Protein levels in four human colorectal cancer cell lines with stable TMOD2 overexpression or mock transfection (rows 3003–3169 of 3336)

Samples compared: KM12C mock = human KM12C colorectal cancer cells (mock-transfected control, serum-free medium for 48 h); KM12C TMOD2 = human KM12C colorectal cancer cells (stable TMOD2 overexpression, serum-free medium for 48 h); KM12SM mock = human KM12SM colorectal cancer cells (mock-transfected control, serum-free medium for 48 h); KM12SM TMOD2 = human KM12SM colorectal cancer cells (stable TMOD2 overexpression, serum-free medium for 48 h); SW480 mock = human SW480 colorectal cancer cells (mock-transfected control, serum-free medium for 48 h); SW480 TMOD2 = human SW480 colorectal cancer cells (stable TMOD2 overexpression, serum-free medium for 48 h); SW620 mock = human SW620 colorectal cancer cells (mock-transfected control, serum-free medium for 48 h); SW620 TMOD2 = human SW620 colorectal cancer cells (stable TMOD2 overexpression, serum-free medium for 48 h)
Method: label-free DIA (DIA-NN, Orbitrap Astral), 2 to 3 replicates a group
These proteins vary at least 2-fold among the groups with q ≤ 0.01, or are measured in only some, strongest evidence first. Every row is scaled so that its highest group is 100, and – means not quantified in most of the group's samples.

| Symbol | Description | KM12C mock | KM12C TMOD2 | KM12SM mock | KM12SM TMOD2 | SW480 mock | SW480 TMOD2 | SW620 mock | SW620 TMOD2 |
| --- | --- | --- | --- | --- | --- | --- | --- | --- | --- |
| NFKBIA | NF-kappa-B inhibitor alpha | 57 | 89 | 71 | 70 | 68 | 44 | 82 | 100 |
| CLU | Clusterin | 36 | 66 | 100 | 67 | 61 | 57 | – | 51 |
| DOP1B | Protein DOP1B | 46 | 46 | 50 | 63 | 100 | 89 | 51 | 47 |
| CTDNEP1 | CTD nuclear envelope phosphatase 1 | 78 | 50 | 47 | 35 | 30 | 42 | 100 | 64 |
| PPP2R5C | Serine/threonine-protein phosphatase 2A 56 kDa regulatory subunit gamma isoform | 63 | 48 | 77 | 79 | 100 | 67 | 69 | 88 |
| MICAL2 | [F-actin]-monooxygenase MICAL2 | 52 | 52 | 55 | 76 | 88 | 100 | 37 | 46 |
| RBIS | Ribosomal biogenesis factor | 92 | 90 | 45 | 49 | 67 | 54 | 100 | 93 |
| GRPEL2 | GrpE protein homolog 2, mitochondrial | 46 | 59 | 100 | 88 | 51 | 62 | 55 | 44 |
| CLSTN1 | Calsyntenin-1 | 75 | 64 | 100 | 84 | 43 | 29 | 35 | 33 |
| OCRL | Inositol polyphosphate 5-phosphatase OCRL | 54 | 48 | 65 | 70 | 90 | 100 | 59 | 84 |
| POGK | Pogo transposable element with KRAB domain | 100 | 72 | 41 | 55 | 59 | 60 | 68 | 87 |
| PARP12 | Protein mono-ADP-ribosyltransferase PARP12 | 49 | 100 | 50 | 64 | 58 | 56 | 34 | 59 |
| PPM1L | Protein phosphatase 1L | 93 | 97 | 79 | 100 | 57 | 44 | 47 | 52 |
| ARID4A | AT-rich interactive domain-containing protein 4A | 51 | 53 | 75 | 100 | 49 | 55 | 39 | 38 |
| TFPT | TCF3 fusion partner | – | 58 | 30 | 96 | 83 | 100 | 70 | 61 |
| AXL | Tyrosine-protein kinase receptor UFO | – | – | – | – | 94 | 100 | 29 | 37 |
| TRIM4 | E3 ubiquitin-protein ligase TRIM4 | 43 | 52 | 55 | 35 | 86 | 100 | 62 | 53 |
| C2orf49 | Ashwin | 45 | 62 | 57 | 44 | 84 | 100 | 52 | 76 |
| PLXNA1 | Plexin-A1 | 92 | 100 | 92 | 78 | 75 | 94 | 48 | 60 |
| CEP76 | Centrosomal protein of 76 kDa | 35 | – | 39 | 59 | 95 | 100 | 35 | 41 |
| MTFMT | Methionyl-tRNA formyltransferase, mitochondrial | 77 | 85 | 100 | 74 | 50 | 40 | 56 | 58 |
| FOXK2 | Forkhead box protein K2 | 63 | 64 | 52 | 63 | 44 | 44 | 65 | 100 |
| BLOC1S5 | Biogenesis of lysosome-related organelles complex 1 subunit 5 | 48 | 65 | 46 | 57 | 93 | 96 | 97 | 100 |
| AFG2A | ATPase family gene 2 protein homolog A | 53 | 48 | 100 | 61 | 67 | 60 | 53 | 67 |
| MRPS10 | Small ribosomal subunit protein uS10m | 92 | 70 | 74 | 100 | 47 | 49 | 60 | 58 |
| NUFIP1 | FMR1-interacting protein NUFIP1 | 54 | 54 | 30 | 59 | 100 | 89 | 91 | 63 |
| NAGA | Alpha-N-acetylgalactosaminidase | 100 | 78 | 65 | 62 | 42 | 52 | 50 | 47 |
| STAMBPL1 | AMSH-like protease | 32 | 29 | 92 | 66 | 35 | 45 | 91 | 100 |
| REXO4 | RNA exonuclease 4 | 50 | 58 | 66 | 45 | 100 | 81 | 55 | 49 |
| CDC42BPA | Serine/threonine-protein kinase MRCK alpha | 52 | 47 | 59 | 48 | 100 | 95 | 77 | 77 |
| GDPD1 | Lysophospholipase D GDPD1 | 69 | 78 | 88 | 100 | 62 | 34 | 83 | 82 |
| CTSS | Cathepsin S | – | 36 | 100 | – | 43 | 46 | – | – |
| RLIG1 | RNA ligase 1 | 91 | 100 | 46 | 51 | 33 | 38 | 53 | 47 |
| TXNIP | Thioredoxin-interacting protein | 70 | 47 | 39 | 38 | 53 | 44 | 100 | 83 |
| SESTD1 | SEC14 domain and spectrin repeat-containing protein 1 | 87 | 100 | 54 | 30 | – | – | 44 | 36 |
| OXNAD1 | Oxidoreductase NAD-binding domain-containing protein 1 | 91 | 100 | 71 | 89 | 70 | 57 | 40 | 47 |
| THG1L | Probable tRNA(His) guanylyltransferase | 61 | 47 | 50 | 57 | 100 | 88 | 74 | 90 |
| SCRN3 | Secernin-3 | 100 | 85 | 63 | 62 | 79 | 84 | 44 | 62 |
| JMJD4 | 2-oxoglutarate and iron-dependent oxygenase JMJD4 | 100 | 42 | 66 | 33 | 42 | 35 | 52 | 38 |
| CRLF3 | Cytokine receptor-like factor 3 | 68 | 63 | 100 | 72 | 52 | 56 | 41 | 48 |
| UBE2J1 | Ubiquitin-conjugating enzyme E2 J1 | 33 | 47 | 56 | 50 | 95 | 85 | 100 | 89 |
| AMPD3 | AMP deaminase 3 | 40 | 57 | 79 | 61 | 100 | 86 | 48 | 59 |
| MELTF | Melanotransferrin | 95 | 87 | 100 | 53 | 96 | 76 | – | 49 |
| CHUK | Inhibitor of nuclear factor kappa-B kinase subunit alpha | 88 | 69 | 100 | 82 | 47 | 54 | 67 | 56 |
| PTPN9 | Tyrosine-protein phosphatase non-receptor type 9 | 100 | 88 | 52 | 45 | 61 | 55 | 36 | 37 |
| B4GALT5 | Beta-1,4-galactosyltransferase 5 | 68 | 82 | 47 | 53 | 100 | 61 | 35 | 54 |
| DTNBP1 | Dysbindin | 43 | 53 | 37 | 66 | 72 | 71 | 100 | 89 |
| TNFAIP2 | Tumor necrosis factor alpha-induced protein 2 | – | – | – | – | 93 | 100 | 38 | – |
| PIGU | GPI-anchor transamidase component PIGU | 72 | 100 | 86 | 71 | 55 | 52 | 50 | 49 |
| TRMT2B | tRNA (uracil-5-)-methyltransferase homolog B | 35 | 38 | 38 | 47 | 30 | 42 | 52 | 100 |
| WARS2 | Tryptophan--tRNA ligase, mitochondrial | 83 | 51 | 60 | 59 | 50 | 54 | 100 | 87 |
| BSPRY | B box and SPRY domain-containing protein | 97 | 100 | 95 | 62 | 54 | 43 | – | – |
| WBP4 | WW domain-binding protein 4 | 64 | 54 | 68 | 97 | 95 | 100 | 58 | 41 |
| B3GAT3 | Galactosylgalactosylxylosylprotein 3-beta-glucuronosyltransferase 3 | 67 | 78 | 51 | 54 | 63 | 44 | 100 | 91 |
| RAD51 | DNA repair protein RAD51 homolog 1 | 34 | 46 | 50 | 46 | 64 | 100 | 66 | 79 |
| BCORL1 | BCL-6 corepressor-like protein 1 | 46 | 65 | 76 | 30 | 100 | 84 | 86 | 56 |
| SLC19A1 | Reduced folate transporter | 95 | 84 | 33 | 34 | 100 | 74 | 74 | 93 |
| ZDHHC17 | Palmitoyltransferase ZDHHC17 | 85 | 100 | 59 | 82 | 56 | 33 | 71 | 51 |
| CASP10 | Caspase-10 | 62 | 96 | 58 | 100 | – | 38 | – | – |
| C8orf33 | UPF0488 protein C8orf33 | 48 | 50 | 91 | 89 | 97 | 100 | 89 | 64 |
| RIMOC1 | RAB7A-interacting MON1-CCZ1 complex subunit 1 | 76 | 49 | 76 | 77 | 41 | 54 | 87 | 100 |
| ALDH3B1 | Aldehyde dehydrogenase family 3 member B1 | 48 | 36 | 59 | 100 | 76 | 55 | 61 | 57 |
| ZAP70 | Tyrosine-protein kinase ZAP-70 | – | – | – | – | 38 | 100 | – | – |
| SMG6 | Telomerase-binding protein EST1A | 68 | 69 | 46 | 67 | 70 | 82 | 96 | 100 |
| CDCA2 | Cell division cycle-associated protein 2 | 62 | 71 | 78 | 43 | 100 | 82 | 68 | 99 |
| PRKD2 | Serine/threonine-protein kinase D2 | 86 | 100 | 90 | 92 | 91 | 78 | 42 | 45 |
| N4BP1 | NEDD4-binding protein 1 | 74 | 71 | 77 | 78 | 56 | 46 | 95 | 100 |
| ZC3H7B | Zinc finger CCCH domain-containing protein 7B | 79 | 81 | 88 | 78 | 42 | 74 | 89 | 100 |
| AGO3 | Protein argonaute-3 | 79 | 40 | 37 | 38 | 67 | 90 | 64 | 100 |
| RASA2 | Ras GTPase-activating protein 2 | 49 | 43 | 31 | 59 | 100 | 86 | 76 | 57 |
| MRPL40 | Large ribosomal subunit protein mL40 | 100 | 91 | 57 | 65 | 45 | 52 | 81 | 79 |
| NOM1 | Nucleolar MIF4G domain-containing protein 1 | 50 | 55 | 58 | 61 | 100 | 91 | 66 | 72 |
| ANKRD16 | Ankyrin repeat domain-containing protein 16 | 50 | 48 | 53 | 62 | 87 | 100 | 95 | 86 |
| ME3 | NADP-dependent malic enzyme, mitochondrial | 77 | 56 | 70 | 100 | 41 | 47 | 65 | 70 |
| NFKB1 | Nuclear factor NF-kappa-B p105 subunit | 100 | 72 | 78 | 58 | 51 | 54 | 55 | 44 |
| TMEM38B | Trimeric intracellular cation channel type B | 50 | 71 | 82 | 40 | 100 | 92 | 43 | 60 |
| POLR3E | DNA-directed RNA polymerase III subunit RPC5 | 72 | 69 | 92 | 100 | 57 | 46 | 69 | 87 |
| SLC12A4 | Solute carrier family 12 member 4 | 48 | 47 | 54 | 44 | 78 | 100 | 80 | 87 |
| SIPA1L3 | Signal-induced proliferation-associated 1-like protein 3 | 55 | 33 | 48 | 47 | 75 | 71 | 100 | 84 |
| MLYCD | Malonyl-CoA decarboxylase, mitochondrial | 72 | 68 | 67 | 100 | 50 | 55 | 49 | 61 |
| MAFF | Transcription factor MafF | – | 35 | 81 | – | 83 | 100 | – | – |
| APCDD1 | Protein APCDD1 | – | – | – | – | 100 | 100 | – | 42 |
| ANKRD11 | Ankyrin repeat domain-containing protein 11 | 65 | 70 | 78 | 100 | 71 | 91 | 44 | 37 |
| SLC35F2 | Solute carrier family 35 member F2 | 61 | 57 | 52 | 36 | 93 | 80 | 100 | 67 |
| TMED8 | Protein TMED8 | 52 | 45 | 100 | 55 | 75 | 81 | 35 | 36 |
| CHAF1A | Chromatin assembly factor 1 subunit A | 42 | 49 | 76 | 80 | 58 | 100 | 65 | 76 |
| CRELD2 | Protein disulfide isomerase CRELD2 | 100 | 100 | 57 | 63 | 43 | 47 | 63 | 70 |
| RMND5A | E3 ubiquitin-protein transferase RMND5A | 52 | 49 | 55 | 35 | 63 | 78 | 73 | 100 |
| PTPRE | Receptor-type tyrosine-protein phosphatase epsilon | 68 | 62 | 46 | 47 | 87 | 100 | 57 | 46 |
| TAPBPL | Tapasin-related protein | 67 | 94 | 83 | 75 | 33 | 76 | 83 | 100 |
| PIMREG | Protein PIMREG | 51 | 51 | 100 | 65 | 86 | 60 | 32 | 71 |
| ABHD16A | Phosphatidylserine lipase ABHD16A | 48 | 56 | 49 | 54 | 50 | 50 | 95 | 100 |
| POLR2M | DNA-directed RNA polymerase II subunit GRINL1A | 52 | 57 | 72 | 50 | 45 | 59 | 100 | 89 |
| SLC6A6 | Sodium- and chloride-dependent taurine transporter | 37 | 58 | 75 | 65 | 96 | 100 | 56 | 41 |
| INTS10 | Integrator complex subunit 10 | 60 | 70 | 42 | 42 | 89 | 83 | 100 | 82 |
| AJUBA | LIM domain-containing protein ajuba | 97 | 87 | 100 | 94 | 38 | 63 | 66 | 68 |
| DPH5 | Diphthine methyl ester synthase | 34 | 46 | 100 | 69 | 73 | 74 | 94 | 83 |
| MIDEAS | Mitotic deacetylase-associated SANT domain protein | 37 | 57 | 42 | 44 | 93 | 100 | 62 | 54 |
| KIF14 | Kinesin-like protein KIF14 | 56 | 46 | 55 | 49 | 86 | 100 | 79 | 66 |
| NDUFB8 | NADH dehydrogenase [ubiquinone] 1 beta subcomplex subunit 8, mitochondrial | 74 | 86 | 63 | 74 | 47 | 57 | 99 | 100 |
| SPATS2 | Spermatogenesis-associated serine-rich protein 2 | 39 | 54 | 61 | 69 | 40 | 77 | 67 | 100 |
| WDFY1 | WD repeat and FYVE domain-containing protein 1 | 100 | 94 | 88 | 77 | 53 | 68 | 62 | 49 |
| FNTB | Protein farnesyltransferase subunit beta | 35 | 32 | 36 | 58 | 75 | 100 | 69 | 72 |
| ACOT4 | Peroxisomal succinyl-coenzyme A thioesterase | – | – | – | – | 44 | 100 | 78 | 34 |
| FKBP14 | Peptidyl-prolyl cis-trans isomerase FKBP14 | – | 43 | 50 | 58 | 100 | 96 | 77 | 46 |
| NUP35 | Nucleoporin NUP35 | 46 | 53 | 71 | 68 | 80 | 82 | 71 | 100 |
| ONECUT3/ONECUT2 | One cut domain family member 3 | 39 | 49 | 100 | 76 | – | – | 59 | – |
| ALG11 | GDP-Man:Man(3)GlcNAc(2)-PP-Dol alpha-1,2-mannosyltransferase | 84 | 89 | 97 | 100 | 50 | 49 | 55 | 43 |
| PAXX | Protein PAXX | 100 | 100 | 97 | 48 | 66 | 64 | 67 | 62 |
| PDE4DIP | Myomegalin | 65 | 57 | 56 | 65 | 93 | 100 | 38 | 36 |
| EIF1AD | Probable RNA-binding protein EIF1AD | 73 | 72 | 49 | 51 | 100 | 97 | 74 | 87 |
| ELOB | Elongin-B | 62 | 86 | 100 | 49 | 95 | 52 | 56 | 75 |
| SLC11A2 | Natural resistance-associated macrophage protein 2 | 47 | 65 | 82 | 35 | 84 | 95 | 100 | 54 |
| ZBED1 | E3 SUMO-protein ligase ZBED1 | – | 32 | – | – | 100 | 69 | 100 | 84 |
| PIGR | Polymeric immunoglobulin receptor | 34 | 100 | – | – | – | – | – | – |
| SZT2 | KICSTOR complex protein SZT2 | 98 | 84 | 71 | 100 | 44 | 36 | 51 | 53 |
| FBXL15 | F-box/LRR-repeat protein 15 | 100 | 75 | 77 | 73 | 43 | 95 | 80 | 49 |
| KIF18B | Kinesin-like protein KIF18B | 38 | 40 | 45 | 38 | 93 | 85 | 58 | 100 |
| MED13 | Mediator of RNA polymerase II transcription subunit 13 | 37 | 34 | 48 | 61 | 74 | 68 | 100 | 98 |
| DNAJB2 | DnaJ homolog subfamily B member 2 | 85 | 63 | 62 | 43 | 80 | 100 | 55 | 48 |
| ELMO2 | Engulfment and cell motility protein 2 | 49 | 52 | 70 | 55 | 94 | 100 | 91 | 84 |
| PDE4D | 3',5'-cyclic-AMP phosphodiesterase 4D | 45 | 42 | 37 | 51 | 81 | 100 | 62 | 65 |
| CARMIL2 | Capping protein, Arp2/3 and myosin-I linker protein 2 | 47 | 100 | 39 | 32 | 37 | 69 | 86 | 52 |
| PUM2 | Pumilio homolog 2 | 43 | 42 | 44 | 58 | 69 | 92 | 100 | 93 |
| ARFGEF1 | Brefeldin A-inhibited guanine nucleotide-exchange protein 1 | 78 | 73 | 79 | 100 | 46 | 58 | 59 | 65 |
| IFT27 | Intraflagellar transport protein 27 homolog | 49 | 64 | 61 | 100 | 90 | 96 | 54 | 96 |
| C11orf96 | Uncharacterized protein C11orf96 | – | – | – | – | 88 | 100 | – | 32 |
| MTHFSD | Methenyltetrahydrofolate synthase domain-containing protein | 61 | 56 | 80 | 100 | 42 | 64 | 38 | 48 |
| SNRNP27 | U4/U6.U5 small nuclear ribonucleoprotein 27 kDa protein | 77 | 57 | 36 | 80 | 67 | 71 | 87 | 100 |
| MGAT4B | Alpha-1,3-mannosyl-glycoprotein 4-beta-N-acetylglucosaminyltransferase B | 69 | 100 | 52 | 86 | 35 | 49 | 56 | 47 |
| GRK6 | G protein-coupled receptor kinase 6 | 33 | 74 | 84 | 52 | 92 | 100 | 51 | 51 |
| SLC9A6 | Sodium/hydrogen exchanger 6 | 37 | 47 | 55 | 39 | 70 | 100 | 36 | 47 |
| MAPK9 | Mitogen-activated protein kinase 9 | 100 | 85 | 92 | 82 | 60 | 70 | 42 | 56 |
| STARD3NL | STARD3 N-terminal-like protein | 46 | 67 | 59 | 44 | 94 | 100 | 94 | 87 |
| TLK2 | Serine/threonine-protein kinase tousled-like 2 | 56 | 41 | 59 | 74 | 66 | 68 | 100 | 96 |
| NEDD1 | Protein NEDD1 | 66 | 73 | 88 | 100 | 53 | 61 | 59 | 50 |
| BPGM | Bisphosphoglycerate mutase | 40 | 50 | 75 | 65 | 58 | 53 | 86 | 100 |
| MON2 | Protein MON2 homolog | 100 | 74 | 37 | 61 | 63 | 71 | 82 | 100 |
| ATAD5 | ATPase family AAA domain-containing protein 5 | 46 | 49 | 71 | 55 | 83 | 100 | 78 | 97 |
| EHMT2 | Histone-lysine N-methyltransferase EHMT2 | 64 | 71 | 54 | 46 | 100 | 82 | 79 | 90 |
| PAXIP1 | PAX-interacting protein 1 | 34 | 44 | 58 | 35 | 76 | 77 | 100 | 88 |
| MND1 | Meiotic nuclear division protein 1 homolog | 33 | 39 | 70 | 59 | 85 | 61 | 62 | 100 |
| NSD2 | Histone-lysine N-methyltransferase NSD2 | 61 | 48 | 65 | 44 | 36 | 49 | 62 | 100 |
| LRCH3 | DISP complex protein LRCH3 | 65 | 63 | 42 | 83 | 64 | 64 | 100 | 92 |
| WWC1 | Protein KIBRA | 100 | 77 | 67 | 62 | 57 | 47 | 60 | 51 |
| MARK3 | MAP/microtubule affinity-regulating kinase 3 | 53 | 48 | 69 | 71 | 77 | 100 | 79 | 65 |
| SOAT1 | Sterol O-acyltransferase 1 | 34 | 52 | 77 | 96 | 79 | 94 | 66 | 100 |
| FYTTD1 | UAP56-interacting factor | 48 | 42 | 71 | 80 | 76 | 100 | 42 | 50 |
| MTARC1 | Mitochondrial amidoxime-reducing component 1 | 80 | 100 | 71 | 78 | 70 | 37 | 52 | 66 |
| TRMU | Mitochondrial tRNA-specific 2-thiouridylase 1 | 58 | 58 | 42 | 62 | 59 | 58 | 93 | 100 |
| TAF10 | Transcription initiation factor TFIID subunit 10 | 50 | 84 | 46 | 48 | 100 | 98 | 96 | 89 |
| SPDL1 | Protein Spindly | 79 | 100 | 52 | 47 | 81 | 84 | 74 | 89 |
| STK38 | Serine/threonine-protein kinase 38 | 76 | 75 | 80 | 100 | 77 | 95 | 42 | 64 |
| PGS1 | CDP-diacylglycerol--glycerol-3-phosphate 3-phosphatidyltransferase, mitochondrial | 54 | 39 | 37 | 37 | 100 | 57 | 92 | 83 |
| GTF2IRD1 | General transcription factor II-I repeat domain-containing protein 1 | 37 | 39 | 56 | 54 | 96 | 100 | 82 | 81 |
| UFSP2 | Ufm1-specific protease 2 | 49 | 39 | 100 | 75 | 86 | 79 | 77 | 58 |
| ZFYVE19 | Abscission/NoCut checkpoint regulator | 52 | 64 | 100 | 50 | 80 | 97 | 87 | 57 |
| RAB4A | Ras-related protein Rab-4A | 89 | 64 | 64 | 47 | 81 | 96 | 96 | 100 |
| IGFBP3 | Insulin-like growth factor-binding protein 3 | 100 | 59 | 65 | – | 49 | 43 | – | – |
| PI4K2B | Phosphatidylinositol 4-kinase type 2-beta | 100 | 78 | 74 | 54 | 53 | 55 | 41 | 48 |
| RPS29 | Small ribosomal subunit protein uS14 | 80 | 68 | 70 | 69 | 71 | 40 | 77 | 100 |
| PTAR1 | Protein prenyltransferase alpha subunit repeat-containing protein 1 | 48 | 60 | 74 | 47 | 90 | 100 | 63 | 71 |
| MRM3 | rRNA methyltransferase 3, mitochondrial | 65 | 68 | 64 | 47 | 70 | 63 | 91 | 100 |
| MTG2 | Mitochondrial ribosome-associated GTPase 2 | 74 | 100 | 49 | 41 | 57 | 56 | 62 | 71 |
| TIAM1 | Rho guanine nucleotide exchange factor TIAM1 | – | – | – | – | 99 | 100 | – | 36 |
| TRAPPC9 | Trafficking protein particle complex subunit 9 | 75 | 64 | 61 | 100 | 49 | 48 | 51 | 48 |
| UEVLD | Ubiquitin-conjugating enzyme E2 variant 3 | 74 | 55 | 64 | 89 | 100 | 73 | 57 | 46 |